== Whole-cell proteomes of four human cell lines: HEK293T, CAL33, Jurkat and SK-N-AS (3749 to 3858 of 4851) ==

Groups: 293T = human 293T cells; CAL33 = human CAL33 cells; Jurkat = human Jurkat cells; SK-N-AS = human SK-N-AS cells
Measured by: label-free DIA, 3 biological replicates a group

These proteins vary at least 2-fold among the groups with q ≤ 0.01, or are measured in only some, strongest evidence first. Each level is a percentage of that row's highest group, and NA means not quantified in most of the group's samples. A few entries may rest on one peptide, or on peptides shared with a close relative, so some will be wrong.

{"gene": "UBXN4", "name": "UBX domain-containing protein 4", "293T": 46, "CAL33": 100, "Jurkat": 89, "SK-N-AS": 56}
{"gene": "C8orf33", "name": "UPF0488 protein C8orf33", "293T": 100, "CAL33": 48, "Jurkat": 63, "SK-N-AS": 60}
{"gene": "RRN3", "name": "RNA polymerase I-specific transcription initiation factor RRN3", "293T": 74, "CAL33": 100, "Jurkat": 65, "SK-N-AS": 43}
{"gene": "ARV1", "name": "Protein ARV1", "293T": 100, "CAL33": 44, "Jurkat": 32, "SK-N-AS": 53}
{"gene": "PTDSS1", "name": "Phosphatidylserine synthase 1", "293T": 40, "CAL33": 100, "Jurkat": 74, "SK-N-AS": 54}
{"gene": "HSPG2", "name": "Basement membrane-specific heparan sulfate proteoglycan core protein", "293T": 30, "CAL33": 100, "Jurkat": 40, "SK-N-AS": 48}
{"gene": "THADA", "name": "tRNA (32-2'-O)-methyltransferase regulator THADA", "293T": 87, "CAL33": 90, "Jurkat": 39, "SK-N-AS": 100}
{"gene": "RAMAC", "name": "RNA guanine-N7 methyltransferase activating subunit", "293T": 48, "CAL33": 51, "Jurkat": 92, "SK-N-AS": 100}
{"gene": "GPAT4", "name": "Glycerol-3-phosphate acyltransferase 4", "293T": 100, "CAL33": 34, "Jurkat": 70, "SK-N-AS": 95}
{"gene": "ZNHIT2", "name": "Zinc finger HIT domain-containing protein 2", "293T": 75, "CAL33": 49, "Jurkat": 46, "SK-N-AS": 100}
{"gene": "HACD1", "name": "Very-long-chain (3R)-3-hydroxyacyl-CoA dehydratase 1", "293T": 33, "CAL33": 47, "Jurkat": 100, "SK-N-AS": 91}
{"gene": "WDR70", "name": "WD repeat-containing protein 70", "293T": 61, "CAL33": 49, "Jurkat": 100, "SK-N-AS": 56}
{"gene": "CLPTM1", "name": "Putative lipid scramblase CLPTM1", "293T": 67, "CAL33": 100, "Jurkat": 43, "SK-N-AS": 82}
{"gene": "RIOK2", "name": "Serine/threonine-protein kinase RIO2", "293T": 90, "CAL33": 55, "Jurkat": 100, "SK-N-AS": 48}
{"gene": "AGO2", "name": "Protein argonaute-2", "293T": 48, "CAL33": 100, "Jurkat": 68, "SK-N-AS": 72}
{"gene": "NUDT16L1", "name": "Tudor-interacting repair regulator protein", "293T": 66, "CAL33": 100, "Jurkat": 60, "SK-N-AS": 46}
{"gene": "SNX24", "name": "Sorting nexin-24", "293T": 100, "CAL33": 79, "Jurkat": 28, "SK-N-AS": 78}
{"gene": "ZNHIT6", "name": "Box C/D snoRNA protein 1", "293T": 100, "CAL33": 46, "Jurkat": 62, "SK-N-AS": 89}
{"gene": "FBXO45", "name": "F-box/SPRY domain-containing protein 1", "293T": 40, "CAL33": 91, "Jurkat": 80, "SK-N-AS": 100}
{"gene": "POP7", "name": "Ribonuclease P protein subunit p20", "293T": 100, "CAL33": 44, "Jurkat": 50, "SK-N-AS": 59}
{"gene": "MRPL50", "name": "Large ribosomal subunit protein mL50", "293T": 98, "CAL33": 100, "Jurkat": 42, "SK-N-AS": 85}
{"gene": "MAOA", "name": "Amine oxidase [flavin-containing] A", "293T": 25, "CAL33": "NA", "Jurkat": 37, "SK-N-AS": 100}
{"gene": "ATG13", "name": "Autophagy-related protein 13", "293T": 69, "CAL33": 44, "Jurkat": 100, "SK-N-AS": 56}
{"gene": "LZTR1", "name": "Leucine-zipper-like transcriptional regulator 1", "293T": 100, "CAL33": 88, "Jurkat": 28, "SK-N-AS": 84}
{"gene": "ZBTB17", "name": "Zinc finger and BTB domain-containing protein 17", "293T": 20, "CAL33": 27, "Jurkat": 100, "SK-N-AS": 68}
{"gene": "FBXL3", "name": "F-box/LRR-repeat protein 3", "293T": 100, "CAL33": 27, "Jurkat": 40, "SK-N-AS": 31}
{"gene": "HAUS4", "name": "HAUS augmin-like complex subunit 4", "293T": 66, "CAL33": 47, "Jurkat": 100, "SK-N-AS": 65}
{"gene": "TRIT1", "name": "tRNA dimethylallyltransferase", "293T": 50, "CAL33": 100, "Jurkat": 92, "SK-N-AS": 48}
{"gene": "EIF4E3", "name": "Eukaryotic translation initiation factor 4E type 3", "293T": 100, "CAL33": 41, "Jurkat": 26, "SK-N-AS": "NA"}
{"gene": "ZNF800", "name": "Zinc finger protein 800", "293T": 35, "CAL33": 54, "Jurkat": 100, "SK-N-AS": 91}
{"gene": "VTI1A", "name": "Vesicle transport through interaction with t-SNAREs homolog 1A", "293T": 66, "CAL33": 35, "Jurkat": 95, "SK-N-AS": 100}
{"gene": "TSG101", "name": "Tumor susceptibility gene 101 protein", "293T": 43, "CAL33": 62, "Jurkat": 76, "SK-N-AS": 100}
{"gene": "MIB1", "name": "E3 ubiquitin-protein ligase MIB1", "293T": 78, "CAL33": 100, "Jurkat": 43, "SK-N-AS": 55}
{"gene": "TROAP", "name": "Tastin", "293T": 50, "CAL33": 20, "Jurkat": 100, "SK-N-AS": 46}
{"gene": "KAT7", "name": "Histone acetyltransferase KAT7", "293T": 71, "CAL33": 47, "Jurkat": 100, "SK-N-AS": 57}
{"gene": "DHRS7", "name": "Dehydrogenase/reductase SDR family member 7", "293T": 39, "CAL33": 70, "Jurkat": 63, "SK-N-AS": 100}
{"gene": "RPGR", "name": "X-linked retinitis pigmentosa GTPase regulator", "293T": 38, "CAL33": 21, "Jurkat": 100, "SK-N-AS": 30}
{"gene": "NUCKS1", "name": "Nuclear ubiquitous casein and cyclin-dependent kinase substrate 1", "293T": 56, "CAL33": 57, "Jurkat": 34, "SK-N-AS": 100}
{"gene": "FUNDC2", "name": "FUN14 domain-containing protein 2", "293T": 100, "CAL33": 33, "Jurkat": 67, "SK-N-AS": 87}
{"gene": "SYS1", "name": "Protein SYS1 homolog", "293T": 33, "CAL33": 82, "Jurkat": 35, "SK-N-AS": 100}
{"gene": "PARG", "name": "Poly(ADP-ribose) glycohydrolase", "293T": 76, "CAL33": 49, "Jurkat": 80, "SK-N-AS": 100}
{"gene": "ARID2", "name": "AT-rich interactive domain-containing protein 2", "293T": 43, "CAL33": 48, "Jurkat": 100, "SK-N-AS": 58}
{"gene": "CTNNBL1", "name": "Beta-catenin-like protein 1", "293T": 53, "CAL33": 65, "Jurkat": 100, "SK-N-AS": 48}
{"gene": "SMARCD1", "name": "SWI/SNF-related matrix-associated actin-dependent regulator of chromatin subfamily D member 1", "293T": 53, "CAL33": 47, "Jurkat": 100, "SK-N-AS": 62}
{"gene": "KBTBD6", "name": "Kelch repeat and BTB domain-containing protein 6", "293T": 100, "CAL33": 27, "Jurkat": 55, "SK-N-AS": 36}
{"gene": "VANGL2", "name": "Vang-like protein 2", "293T": 100, "CAL33": "NA", "Jurkat": "NA", "SK-N-AS": 23}
{"gene": "H1-4", "name": "Histone H1.4", "293T": 67, "CAL33": 60, "Jurkat": 100, "SK-N-AS": 36}
{"gene": "JAM3", "name": "Junctional adhesion molecule C", "293T": 56, "CAL33": 18, "Jurkat": 100, "SK-N-AS": 36}
{"gene": "ZBTB21", "name": "Zinc finger and BTB domain-containing protein 21", "293T": 78, "CAL33": 69, "Jurkat": 100, "SK-N-AS": 46}
{"gene": "ACTR5", "name": "Actin-related protein 5", "293T": 100, "CAL33": 69, "Jurkat": 52, "SK-N-AS": 46}
{"gene": "CDK13", "name": "Cyclin-dependent kinase 13", "293T": 47, "CAL33": 100, "Jurkat": 67, "SK-N-AS": 72}
{"gene": "RAB33B", "name": "Ras-related protein Rab-33B", "293T": 33, "CAL33": 31, "Jurkat": 54, "SK-N-AS": 100}
{"gene": "DYNC1LI1", "name": "Cytoplasmic dynein 1 light intermediate chain 1", "293T": 100, "CAL33": 50, "Jurkat": 54, "SK-N-AS": 51}
{"gene": "ZWILCH", "name": "Protein zwilch homolog", "293T": 76, "CAL33": 45, "Jurkat": 57, "SK-N-AS": 100}
{"gene": "PTAR1", "name": "Protein prenyltransferase alpha subunit repeat-containing protein 1", "293T": 40, "CAL33": 76, "Jurkat": 80, "SK-N-AS": 100}
{"gene": "VPS72", "name": "Vacuolar protein sorting-associated protein 72 homolog", "293T": 100, "CAL33": 42, "Jurkat": 70, "SK-N-AS": 58}
{"gene": "CD81", "name": "CD81 antigen", "293T": 76, "CAL33": 45, "Jurkat": 88, "SK-N-AS": 100}
{"gene": "USP27X", "name": "Ubiquitin carboxyl-terminal hydrolase 27", "293T": 100, "CAL33": 27, "Jurkat": 63, "SK-N-AS": 87}
{"gene": "SASS6", "name": "Spindle assembly abnormal protein 6 homolog", "293T": 100, "CAL33": 44, "Jurkat": 67, "SK-N-AS": 60}
{"gene": "EIF4A2", "name": "Eukaryotic initiation factor 4A-II", "293T": 61, "CAL33": 47, "Jurkat": 100, "SK-N-AS": 93}
{"gene": "RBBP8", "name": "DNA endonuclease RBBP8", "293T": 42, "CAL33": 100, "Jurkat": 44, "SK-N-AS": 32}
{"gene": "ZNF772", "name": "Zinc finger protein 772", "293T": 30, "CAL33": 100, "Jurkat": "NA", "SK-N-AS": 62}
{"gene": "TMEM127", "name": "Transmembrane protein 127", "293T": 32, "CAL33": 100, "Jurkat": 45, "SK-N-AS": 60}
{"gene": "USP38", "name": "Ubiquitin carboxyl-terminal hydrolase 38", "293T": 100, "CAL33": 30, "Jurkat": 72, "SK-N-AS": 65}
{"gene": "WDR7", "name": "WD repeat-containing protein 7", "293T": 87, "CAL33": 46, "Jurkat": 100, "SK-N-AS": 100}
{"gene": "SKI", "name": "Ski oncogene", "293T": 46, "CAL33": 57, "Jurkat": 100, "SK-N-AS": 26}
{"gene": "GRIPAP1", "name": "GRIP1-associated protein 1", "293T": 65, "CAL33": 48, "Jurkat": 100, "SK-N-AS": 99}
{"gene": "ARHGEF18", "name": "Rho guanine nucleotide exchange factor 18", "293T": 58, "CAL33": 65, "Jurkat": 100, "SK-N-AS": 45}
{"gene": "TOR3A", "name": "Torsin-3A", "293T": 100, "CAL33": 54, "Jurkat": 38, "SK-N-AS": 64}
{"gene": "GFRA1", "name": "GDNF family receptor alpha-1", "293T": 51, "CAL33": 40, "Jurkat": 100, "SK-N-AS": 31}
{"gene": "GATAD2A", "name": "Transcriptional repressor p66-alpha", "293T": 64, "CAL33": 52, "Jurkat": 100, "SK-N-AS": 46}
{"gene": "FARS2", "name": "Phenylalanine--tRNA ligase, mitochondrial", "293T": 31, "CAL33": 66, "Jurkat": 100, "SK-N-AS": 66}
{"gene": "SCD5", "name": "Stearoyl-CoA desaturase 5", "293T": 23, "CAL33": 100, "Jurkat": 58, "SK-N-AS": "NA"}
{"gene": "SPART", "name": "Spartin", "293T": 100, "CAL33": 25, "Jurkat": 22, "SK-N-AS": 81}
{"gene": "AGPAT5", "name": "1-acyl-sn-glycerol-3-phosphate acyltransferase epsilon", "293T": 40, "CAL33": 68, "Jurkat": 57, "SK-N-AS": 100}
{"gene": "SNX2", "name": "Sorting nexin-2", "293T": 100, "CAL33": 48, "Jurkat": 65, "SK-N-AS": 66}
{"gene": "COG1", "name": "Conserved oligomeric Golgi complex subunit 1", "293T": 54, "CAL33": 69, "Jurkat": 43, "SK-N-AS": 100}
{"gene": "ACBD6", "name": "Acyl-CoA-binding domain-containing protein 6", "293T": 100, "CAL33": 46, "Jurkat": 86, "SK-N-AS": 84}
{"gene": "VAMP7", "name": "Vesicle-associated membrane protein 7", "293T": 100, "CAL33": 44, "Jurkat": 69, "SK-N-AS": 57}
{"gene": "CIC", "name": "Protein capicua homolog", "293T": 38, "CAL33": 100, "Jurkat": 48, "SK-N-AS": 76}
{"gene": "MECR", "name": "Enoyl-[acyl-carrier-protein] reductase, mitochondrial", "293T": 76, "CAL33": 43, "Jurkat": 85, "SK-N-AS": 100}
{"gene": "ALG10/ALG10B", "name": "Dol-P-Glc:Glc(2)Man(9)GlcNAc(2)-PP-Dol alpha-1,2-glucosyltransferase", "293T": 56, "CAL33": 67, "Jurkat": 100, "SK-N-AS": 25}
{"gene": "TMEM230", "name": "Transmembrane protein 230", "293T": 38, "CAL33": 54, "Jurkat": 66, "SK-N-AS": 100}
{"gene": "ZBTB38", "name": "Zinc finger and BTB domain-containing protein 38", "293T": "NA", "CAL33": 100, "Jurkat": "NA", "SK-N-AS": 30}
{"gene": "PUS1", "name": "Pseudouridylate synthase 1 homolog", "293T": 60, "CAL33": 49, "Jurkat": 61, "SK-N-AS": 100}
{"gene": "ELP3", "name": "Elongator complex protein 3", "293T": 66, "CAL33": 50, "Jurkat": 74, "SK-N-AS": 100}
{"gene": "FBXL6", "name": "F-box/LRR-repeat protein 6", "293T": 22, "CAL33": 100, "Jurkat": 48, "SK-N-AS": 69}
{"gene": "GRK5", "name": "G protein-coupled receptor kinase 5", "293T": 24, "CAL33": 34, "Jurkat": 100, "SK-N-AS": "NA"}
{"gene": "EAPP", "name": "E2F-associated phosphoprotein", "293T": 100, "CAL33": 63, "Jurkat": 88, "SK-N-AS": 38}
{"gene": "KLHL11", "name": "Kelch-like protein 11", "293T": 100, "CAL33": 35, "Jurkat": 43, "SK-N-AS": 45}
{"gene": "WNK2", "name": "Serine/threonine-protein kinase WNK2", "293T": 100, "CAL33": 75, "Jurkat": 44, "SK-N-AS": 55}
{"gene": "FARP2", "name": "FERM, ARHGEF and pleckstrin domain-containing protein 2", "293T": 100, "CAL33": 52, "Jurkat": 33, "SK-N-AS": 37}
{"gene": "ITGAL", "name": "Integrin alpha-L", "293T": 33, "CAL33": 94, "Jurkat": 100, "SK-N-AS": 23}
{"gene": "ATXN3", "name": "Ataxin-3", "293T": 44, "CAL33": 51, "Jurkat": 100, "SK-N-AS": 64}
{"gene": "BCAS3", "name": "BCAS3 microtubule associated cell migration factor", "293T": 100, "CAL33": 39, "Jurkat": 61, "SK-N-AS": 70}
{"gene": "FAF1", "name": "FAS-associated factor 1", "293T": 62, "CAL33": 58, "Jurkat": 100, "SK-N-AS": 41}
{"gene": "NFKB2", "name": "Nuclear factor NF-kappa-B p100 subunit", "293T": 46, "CAL33": 76, "Jurkat": 72, "SK-N-AS": 100}
{"gene": "ISL1", "name": "Insulin gene enhancer protein ISL-1", "293T": 51, "CAL33": 21, "Jurkat": 33, "SK-N-AS": 100}
{"gene": "KDM5A", "name": "Lysine-specific demethylase 5A", "293T": 65, "CAL33": 53, "Jurkat": 100, "SK-N-AS": 39}
{"gene": "DYNC2I1", "name": "Cytoplasmic dynein 2 intermediate chain 1", "293T": 100, "CAL33": 33, "Jurkat": 31, "SK-N-AS": 52}
{"gene": "CHMP2A", "name": "Charged multivesicular body protein 2a", "293T": 38, "CAL33": 43, "Jurkat": 67, "SK-N-AS": 100}
{"gene": "SNTB1", "name": "Beta-1-syntrophin", "293T": 36, "CAL33": "NA", "Jurkat": 100, "SK-N-AS": 82}
{"gene": "MDP1", "name": "Magnesium-dependent phosphatase 1", "293T": 30, "CAL33": 30, "Jurkat": 100, "SK-N-AS": 56}
{"gene": "THAP12", "name": "52 kDa repressor of the inhibitor of the protein kinase", "293T": 60, "CAL33": 44, "Jurkat": 100, "SK-N-AS": 38}
{"gene": "ATRIP", "name": "ATR-interacting protein", "293T": 100, "CAL33": 78, "Jurkat": 55, "SK-N-AS": 42}
{"gene": "MBD4", "name": "Methyl-CpG-binding domain protein 4", "293T": 42, "CAL33": 89, "Jurkat": 100, "SK-N-AS": 46}
{"gene": "WARS2", "name": "Tryptophan--tRNA ligase, mitochondrial", "293T": 100, "CAL33": 62, "Jurkat": 41, "SK-N-AS": 42}
{"gene": "HDAC7", "name": "Histone deacetylase 7", "293T": 32, "CAL33": 100, "Jurkat": 89, "SK-N-AS": 83}
{"gene": "AMOTL2", "name": "Angiomotin-like protein 2", "293T": 59, "CAL33": 100, "Jurkat": 78, "SK-N-AS": 29}
{"gene": "DNAJC7", "name": "DnaJ homolog subfamily C member 7", "293T": 100, "CAL33": 45, "Jurkat": 66, "SK-N-AS": 47}